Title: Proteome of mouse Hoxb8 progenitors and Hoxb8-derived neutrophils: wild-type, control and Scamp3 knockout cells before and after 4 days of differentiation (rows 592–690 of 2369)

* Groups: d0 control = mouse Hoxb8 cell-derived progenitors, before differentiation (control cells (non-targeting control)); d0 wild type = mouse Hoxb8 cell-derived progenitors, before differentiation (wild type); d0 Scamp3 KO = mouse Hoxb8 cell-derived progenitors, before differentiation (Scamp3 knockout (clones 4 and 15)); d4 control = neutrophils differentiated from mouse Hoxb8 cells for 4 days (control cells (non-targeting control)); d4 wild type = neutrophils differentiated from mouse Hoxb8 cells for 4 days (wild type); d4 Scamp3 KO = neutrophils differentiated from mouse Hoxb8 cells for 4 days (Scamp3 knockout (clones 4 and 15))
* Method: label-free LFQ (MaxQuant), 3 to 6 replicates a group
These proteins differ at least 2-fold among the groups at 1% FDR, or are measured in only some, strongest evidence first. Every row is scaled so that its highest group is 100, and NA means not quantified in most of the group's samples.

* Coronin-1A (Coro1a); d0 control = 26, d0 wild type = 32, d0 Scamp3 KO = 32, d4 control = 100, d4 wild type = 100, d4 Scamp3 KO = 81
* Cerebral cavernous malformations protein 2 homolog (Ccm2); d0 control = 34, d0 wild type = 45, d0 Scamp3 KO = 31, d4 control = 92, d4 wild type = 99, d4 Scamp3 KO = 100
* Histone deacetylase 2 (Hdac2); d0 control = 92, d0 wild type = 82, d0 Scamp3 KO = 100, d4 control = 28, d4 wild type = 42, d4 Scamp3 KO = 21
* Protein Hook homolog 3 (Hook3); d0 control = 29, d0 wild type = 27, d0 Scamp3 KO = 30, d4 control = 79, d4 wild type = 100, d4 Scamp3 KO = 91
* Sialidase-1 (Neu1); d0 control = 15, d0 wild type = 27, d0 Scamp3 KO = 14, d4 control = 95, d4 wild type = 100, d4 Scamp3 KO = 30
* Glia maturation factor gamma (Gmfg); d0 control = 19, d0 wild type = 37, d0 Scamp3 KO = 33, d4 control = 71, d4 wild type = 100, d4 Scamp3 KO = 69
* A-kinase anchor protein 8 (Akap8); d0 control = 100, d0 wild type = 81, d0 Scamp3 KO = 73, d4 control = 34, d4 wild type = 26, d4 Scamp3 KO = 18
* Calcium uptake protein 2, mitochondrial (Micu2); d0 control = 17, d0 wild type = 24, d0 Scamp3 KO = 23, d4 control = 95, d4 wild type = 92, d4 Scamp3 KO = 100
* Hexokinase-1 (Hk1); d0 control = 33, d0 wild type = 39, d0 Scamp3 KO = 33, d4 control = 79, d4 wild type = 100, d4 Scamp3 KO = 96
* N-alpha-acetyltransferase 15, NatA auxiliary subunit (Naa15); d0 control = 87, d0 wild type = 100, d0 Scamp3 KO = 91, d4 control = 33, d4 wild type = 42, d4 Scamp3 KO = 30
* NADH dehydrogenase [ubiquinone] iron-sulfur protein 5 (Ndufs5); d0 control = 100, d0 wild type = 65, d0 Scamp3 KO = 88, d4 control = 18, d4 wild type = 24, d4 Scamp3 KO = 30
* Lymphocyte antigen 75 (Ly75); d0 control = NA, d0 wild type = NA, d0 Scamp3 KO = NA, d4 control = 12, d4 wild type = NA, d4 Scamp3 KO = 100
* Protein flightless-1 homolog (Flii); d0 control = 31, d0 wild type = 32, d0 Scamp3 KO = 30, d4 control = 100, d4 wild type = 85, d4 Scamp3 KO = 73
* Ubiquitin-like-conjugating enzyme ATG3 (Atg3); d0 control = 30, d0 wild type = 27, d0 Scamp3 KO = 29, d4 control = 97, d4 wild type = 100, d4 Scamp3 KO = 74
* Histone H1.2 (H1-2); d0 control = 24, d0 wild type = 28, d0 Scamp3 KO = 28, d4 control = 100, d4 wild type = 91, d4 Scamp3 KO = 71
* Proteasome assembly chaperone 1 (Psmg1); d0 control = 96, d0 wild type = 100, d0 Scamp3 KO = 92, d4 control = 27, d4 wild type = 35, d4 Scamp3 KO = 22
* Rho GTPase-activating protein 26 (Arhgap26); d0 control = 19, d0 wild type = 27, d0 Scamp3 KO = 22, d4 control = 43, d4 wild type = 89, d4 Scamp3 KO = 100
* Y-box-binding protein 1 (Ybx1); d0 control = 100, d0 wild type = 91, d0 Scamp3 KO = 96, d4 control = 28, d4 wild type = 29, d4 Scamp3 KO = 22
* Anaphase-promoting complex subunit 1 (Anapc1); d0 control = 87, d0 wild type = 92, d0 Scamp3 KO = 100, d4 control = 30, d4 wild type = 17, d4 Scamp3 KO = 41
* Beta-adrenergic receptor kinase 1 (Grk2); d0 control = 34, d0 wild type = 41, d0 Scamp3 KO = 36, d4 control = 95, d4 wild type = 100, d4 Scamp3 KO = 96
* Large ribosomal subunit protein eL32 (Rpl32); d0 control = 93, d0 wild type = 100, d0 Scamp3 KO = 98, d4 control = 29, d4 wild type = 34, d4 Scamp3 KO = 26
* Leucine-rich repeat and calponin homology domain-containing protein 4 (Lrch4); d0 control = 30, d0 wild type = 31, d0 Scamp3 KO = 32, d4 control = 100, d4 wild type = 84, d4 Scamp3 KO = 92
* Alpha-taxilin (Txlna); d0 control = 86, d0 wild type = 93, d0 Scamp3 KO = 100, d4 control = 19, d4 wild type = 34, d4 Scamp3 KO = 18
* Urokinase plasminogen activator surface receptor (Plaur); d0 control = 14, d0 wild type = NA, d0 Scamp3 KO = NA, d4 control = 100, d4 wild type = 73, d4 Scamp3 KO = 54
* Large ribosomal subunit protein eL30 (Rpl30); d0 control = 61, d0 wild type = 81, d0 Scamp3 KO = 100, d4 control = 29, d4 wild type = 25, d4 Scamp3 KO = 20
* Proteasome activator complex subunit 3 (Psme3); d0 control = 88, d0 wild type = 96, d0 Scamp3 KO = 100, d4 control = 32, d4 wild type = 42, d4 Scamp3 KO = 28
* Sphingosine kinase 2 (Sphk2); d0 control = 16, d0 wild type = NA, d0 Scamp3 KO = 18, d4 control = 94, d4 wild type = 100, d4 Scamp3 KO = 92
* Cytochrome b-245 chaperone 1 (Cybc1); d0 control = 26, d0 wild type = 21, d0 Scamp3 KO = 31, d4 control = 79, d4 wild type = 67, d4 Scamp3 KO = 100
* Cholesin (Chlsn); d0 control = 97, d0 wild type = 100, d0 Scamp3 KO = 97, d4 control = 26, d4 wild type = 29, d4 Scamp3 KO = 28
* Twinfilin-2 (Twf2); d0 control = 23, d0 wild type = 30, d0 Scamp3 KO = 30, d4 control = 84, d4 wild type = 100, d4 Scamp3 KO = 71
* Heat shock 70 kDa protein 1A (Hspa1a/Hspa1b); d0 control = 100, d0 wild type = 41, d0 Scamp3 KO = 23, d4 control = 93, d4 wild type = 48, d4 Scamp3 KO = 79
* Large ribosomal subunit protein uL10 (Rplp0); d0 control = 85, d0 wild type = 85, d0 Scamp3 KO = 100, d4 control = 38, d4 wild type = 39, d4 Scamp3 KO = 34
* Tropomyosin alpha-4 chain (Tpm4); d0 control = 26, d0 wild type = 55, d0 Scamp3 KO = 38, d4 control = 42, d4 wild type = 75, d4 Scamp3 KO = 100
* Probable cytosolic iron-sulfur protein assembly protein CIAO1 (Ciao1); d0 control = 95, d0 wild type = 100, d0 Scamp3 KO = 93, d4 control = 29, d4 wild type = 44, d4 Scamp3 KO = 30
* Paxillin (Pxn); d0 control = 27, d0 wild type = 26, d0 Scamp3 KO = 26, d4 control = 93, d4 wild type = 100, d4 Scamp3 KO = 69
* Dimethyladenosine transferase (Dimt1); d0 control = 67, d0 wild type = 100, d0 Scamp3 KO = 79, d4 control = NA, d4 wild type = NA, d4 Scamp3 KO = 16
* Proliferation-associated protein 2G4 (Pa2g4); d0 control = 94, d0 wild type = 100, d0 Scamp3 KO = 99, d4 control = 43, d4 wild type = 44, d4 Scamp3 KO = 31
* Small ribosomal subunit protein eS19 (Rps19); d0 control = 98, d0 wild type = 88, d0 Scamp3 KO = 100, d4 control = 30, d4 wild type = 43, d4 Scamp3 KO = 27
* Lysophosphatidylcholine acyltransferase 2 (Lpcat2); d0 control = 30, d0 wild type = 33, d0 Scamp3 KO = 25, d4 control = 80, d4 wild type = 81, d4 Scamp3 KO = 100
* Ankyrin repeat domain-containing protein 17 (Ankrd17); d0 control = 72, d0 wild type = 100, d0 Scamp3 KO = 72, d4 control = 24, d4 wild type = 22, d4 Scamp3 KO = 24
* SH2/SH3 adapter protein Nck1 (Nck1); d0 control = 30, d0 wild type = 26, d0 Scamp3 KO = 28, d4 control = 90, d4 wild type = 100, d4 Scamp3 KO = 77
* Pre-rRNA-processing protein TSR1 homolog (Tsr1); d0 control = 77, d0 wild type = 85, d0 Scamp3 KO = 100, d4 control = 23, d4 wild type = 11, d4 Scamp3 KO = 21
* Leucyl-cystinyl aminopeptidase (Lnpep); d0 control = 44, d0 wild type = 32, d0 Scamp3 KO = 29, d4 control = 100, d4 wild type = 62, d4 Scamp3 KO = 78
* Bcl-2 homologous antagonist/killer (Bak1); d0 control = 45, d0 wild type = 26, d0 Scamp3 KO = 31, d4 control = 100, d4 wild type = 56, d4 Scamp3 KO = 75
* Torsin-1A (Tor1a); d0 control = 22, d0 wild type = 25, d0 Scamp3 KO = 22, d4 control = 92, d4 wild type = 56, d4 Scamp3 KO = 100
* Sorting nexin-20 (Snx20); d0 control = 17, d0 wild type = 16, d0 Scamp3 KO = 18, d4 control = 100, d4 wild type = 53, d4 Scamp3 KO = 92
* Dynamin-2 (Dnm2); d0 control = 33, d0 wild type = 41, d0 Scamp3 KO = 38, d4 control = 94, d4 wild type = 100, d4 Scamp3 KO = 93
* Ribulose-phosphate 3-epimerase (Rpe); d0 control = 26, d0 wild type = 24, d0 Scamp3 KO = 21, d4 control = 90, d4 wild type = 100, d4 Scamp3 KO = 58
* Hexokinase-2 (Hk2); d0 control = 31, d0 wild type = 46, d0 Scamp3 KO = 37, d4 control = 72, d4 wild type = 98, d4 Scamp3 KO = 100
* Unconventional myosin-Va (Myo5a); d0 control = 28, d0 wild type = 35, d0 Scamp3 KO = 39, d4 control = 83, d4 wild type = 87, d4 Scamp3 KO = 100
* 3-ketoacyl-CoA thiolase A, peroxisomal (Acaa1a); d0 control = 32, d0 wild type = 46, d0 Scamp3 KO = 39, d4 control = 67, d4 wild type = 100, d4 Scamp3 KO = 92
* Delta(14)-sterol reductase LBR (Lbr); d0 control = 41, d0 wild type = 32, d0 Scamp3 KO = 30, d4 control = 100, d4 wild type = 62, d4 Scamp3 KO = 89
* Gem (Nuclear organelle) associated protein 4 (Gemin4); d0 control = 95, d0 wild type = 100, d0 Scamp3 KO = 92, d4 control = 35, d4 wild type = 20, d4 Scamp3 KO = 57
* Short/branched chain specific acyl-CoA dehydrogenase, mitochondrial (Acadsb); d0 control = 27, d0 wild type = 23, d0 Scamp3 KO = 25, d4 control = 100, d4 wild type = 64, d4 Scamp3 KO = 74
* ADP-ribosylation factor 5 (Arf5); d0 control = 24, d0 wild type = 31, d0 Scamp3 KO = 32, d4 control = 100, d4 wild type = 92, d4 Scamp3 KO = 73
* Methyl-CpG-binding domain protein 2 (Mbd2); d0 control = 22, d0 wild type = 21, d0 Scamp3 KO = 22, d4 control = 89, d4 wild type = 100, d4 Scamp3 KO = 66
* FACT complex subunit SPT16 (Supt16h); d0 control = 100, d0 wild type = 97, d0 Scamp3 KO = 96, d4 control = 38, d4 wild type = 38, d4 Scamp3 KO = 36
* RRP12-like protein (Rrp12); d0 control = 81, d0 wild type = 93, d0 Scamp3 KO = 100, d4 control = 18, d4 wild type = NA, d4 Scamp3 KO = 32
* Nuclear migration protein nudC (Nudc); d0 control = 93, d0 wild type = 95, d0 Scamp3 KO = 100, d4 control = 35, d4 wild type = 40, d4 Scamp3 KO = 29
* Synaptophysin-like protein 1 (Sypl1); d0 control = 38, d0 wild type = 33, d0 Scamp3 KO = 30, d4 control = 98, d4 wild type = 73, d4 Scamp3 KO = 100
* Motile sperm domain-containing protein 2 (Mospd2); d0 control = 23, d0 wild type = 28, d0 Scamp3 KO = 22, d4 control = 67, d4 wild type = 90, d4 Scamp3 KO = 100
* Phosphatidylinositol 3,4,5-trisphosphate 5-phosphatase 1 (Inpp5d); d0 control = 41, d0 wild type = 31, d0 Scamp3 KO = 33, d4 control = 100, d4 wild type = 67, d4 Scamp3 KO = 67
* Phosphofurin acidic cluster sorting protein 1 (Pacs1); d0 control = 28, d0 wild type = 26, d0 Scamp3 KO = 34, d4 control = 80, d4 wild type = 93, d4 Scamp3 KO = 100
* Persulfide dioxygenase ETHE1, mitochondrial (Ethe1); d0 control = 26, d0 wild type = 26, d0 Scamp3 KO = 24, d4 control = 81, d4 wild type = 100, d4 Scamp3 KO = 74
* Nascent polypeptide-associated complex subunit alpha, muscle-specific form (Naca); d0 control = 88, d0 wild type = 93, d0 Scamp3 KO = 100, d4 control = 39, d4 wild type = 39, d4 Scamp3 KO = 26
* Ribonucleoside-diphosphate reductase large subunit (Rrm1); d0 control = 91, d0 wild type = 100, d0 Scamp3 KO = 96, d4 control = 42, d4 wild type = 35, d4 Scamp3 KO = 27
* CYFIP-related Rac1 interactor B (Cyrib); d0 control = 26, d0 wild type = 30, d0 Scamp3 KO = 27, d4 control = 69, d4 wild type = 100, d4 Scamp3 KO = 62
* Small ribosomal subunit protein eS6 (Rps6); d0 control = 86, d0 wild type = 93, d0 Scamp3 KO = 100, d4 control = 37, d4 wild type = 39, d4 Scamp3 KO = 31
* Ras-related protein Rab-5C (Rab5c); d0 control = 32, d0 wild type = 35, d0 Scamp3 KO = 27, d4 control = 100, d4 wild type = 83, d4 Scamp3 KO = 88
* Sortilin (Sort1); d0 control = 33, d0 wild type = 30, d0 Scamp3 KO = 29, d4 control = 86, d4 wild type = 76, d4 Scamp3 KO = 100
* Acetyl-coenzyme A synthetase, cytoplasmic (Acss2); d0 control = 19, d0 wild type = 38, d0 Scamp3 KO = 21, d4 control = 49, d4 wild type = 82, d4 Scamp3 KO = 100
* E3 ubiquitin-protein ligase NEDD4 (Nedd4); d0 control = 72, d0 wild type = 100, d0 Scamp3 KO = 97, d4 control = 23, d4 wild type = 20, d4 Scamp3 KO = 34
* Sialic acid-binding Ig-like lectin 5 (Siglec5); d0 control = 24, d0 wild type = 24, d0 Scamp3 KO = 13, d4 control = 100, d4 wild type = 63, d4 Scamp3 KO = 33
* DNA (cytosine-5)-methyltransferase 1 (Dnmt1); d0 control = 89, d0 wild type = 96, d0 Scamp3 KO = 100, d4 control = 41, d4 wild type = 33, d4 Scamp3 KO = 40
* Importin-5 (Ipo5); d0 control = 90, d0 wild type = 90, d0 Scamp3 KO = 100, d4 control = 34, d4 wild type = 37, d4 Scamp3 KO = 33
* Jupiter microtubule associated homolog 1 (Jpt1); d0 control = 100, d0 wild type = 97, d0 Scamp3 KO = 83, d4 control = 26, d4 wild type = 34, d4 Scamp3 KO = 19
* Nucleolar transcription factor 1 (Ubtf); d0 control = 100, d0 wild type = 83, d0 Scamp3 KO = 92, d4 control = 30, d4 wild type = 33, d4 Scamp3 KO = 34
* Large ribosomal subunit protein eL8 (Rpl7a); d0 control = 99, d0 wild type = 90, d0 Scamp3 KO = 100, d4 control = 38, d4 wild type = 34, d4 Scamp3 KO = 32
* Exportin-5 (Xpo5); d0 control = 100, d0 wild type = 79, d0 Scamp3 KO = 74, d4 control = 45, d4 wild type = 16, d4 Scamp3 KO = 34
* Small ribosomal subunit protein uS17 (Rps11); d0 control = 95, d0 wild type = 87, d0 Scamp3 KO = 100, d4 control = 35, d4 wild type = 27, d4 Scamp3 KO = 35
* Dual adapter for phosphotyrosine and 3-phosphotyrosine and 3-phosphoinositide (Dapp1); d0 control = 94, d0 wild type = 83, d0 Scamp3 KO = 100, d4 control = 23, d4 wild type = 10, d4 Scamp3 KO = 22
* Calcium/calmodulin-dependent protein kinase type 1D (Camk1d); d0 control = 32, d0 wild type = 29, d0 Scamp3 KO = 31, d4 control = 100, d4 wild type = 94, d4 Scamp3 KO = 99
* ADP-ribosylation factor 1 (Arf1/Arf3); d0 control = 16, d0 wild type = 20, d0 Scamp3 KO = 20, d4 control = 100, d4 wild type = 54, d4 Scamp3 KO = 43
* Large ribosomal subunit protein uL4 (Rpl4); d0 control = 100, d0 wild type = 89, d0 Scamp3 KO = 92, d4 control = 37, d4 wild type = 36, d4 Scamp3 KO = 32
* DNA dC->dU-editing enzyme APOBEC-3 (Apobec3); d0 control = 98, d0 wild type = 100, d0 Scamp3 KO = 81, d4 control = 17, d4 wild type = 22, d4 Scamp3 KO = 17
* Ras-related protein Rab-1A (Rab1a); d0 control = 35, d0 wild type = 36, d0 Scamp3 KO = 37, d4 control = 89, d4 wild type = 98, d4 Scamp3 KO = 100
* PHD finger protein 6 (Phf6); d0 control = 100, d0 wild type = 52, d0 Scamp3 KO = 71, d4 control = 20, d4 wild type = 15, d4 Scamp3 KO = 17
* Mitochondrial 2-oxoglutarate/malate carrier protein (Slc25a11); d0 control = 25, d0 wild type = 35, d0 Scamp3 KO = 30, d4 control = 71, d4 wild type = 79, d4 Scamp3 KO = 100
* Carboxypeptidase D (Cpd); d0 control = 24, d0 wild type = 26, d0 Scamp3 KO = 31, d4 control = 79, d4 wild type = 85, d4 Scamp3 KO = 100
* YTH domain-containing family protein 1 (Ythdf1); d0 control = 100, d0 wild type = 96, d0 Scamp3 KO = 88, d4 control = 42, d4 wild type = 41, d4 Scamp3 KO = 29
* Monocyte differentiation antigen CD14 (Cd14); d0 control = 16, d0 wild type = 28, d0 Scamp3 KO = 23, d4 control = 100, d4 wild type = 56, d4 Scamp3 KO = 75
* Phosphatidylinositol 4,5-bisphosphate 3-kinase catalytic subunit gamma isoform (Pik3cg); d0 control = 29, d0 wild type = 28, d0 Scamp3 KO = 26, d4 control = 100, d4 wild type = 89, d4 Scamp3 KO = 95
* Ras-related protein Rab-1B (Rab1b); d0 control = 28, d0 wild type = 28, d0 Scamp3 KO = 28, d4 control = 77, d4 wild type = 100, d4 Scamp3 KO = 84
* Transcription factor E3 (Tfe3/Mitf); d0 control = NA, d0 wild type = 19, d0 Scamp3 KO = 17, d4 control = 53, d4 wild type = 73, d4 Scamp3 KO = 100
* Translation initiation factor eIF2B subunit epsilon (Eif2b5); d0 control = 96, d0 wild type = 87, d0 Scamp3 KO = 100, d4 control = 20, d4 wild type = 41, d4 Scamp3 KO = 26
* Target of Myb1 membrane trafficking protein (Tom1); d0 control = 25, d0 wild type = 24, d0 Scamp3 KO = 28, d4 control = 100, d4 wild type = 84, d4 Scamp3 KO = 72
* Ras-related protein Rab-11B (Rab11b/Rab11a); d0 control = 38, d0 wild type = 34, d0 Scamp3 KO = 30, d4 control = 100, d4 wild type = 76, d4 Scamp3 KO = 78
* Glutathione S-transferase Mu 1 (Gstm1); d0 control = 24, d0 wild type = 48, d0 Scamp3 KO = 22, d4 control = 61, d4 wild type = 100, d4 Scamp3 KO = 54
* Translocator protein (Tspo); d0 control = 6, d0 wild type = NA, d0 Scamp3 KO = 13, d4 control = 100, d4 wild type = 43, d4 Scamp3 KO = 55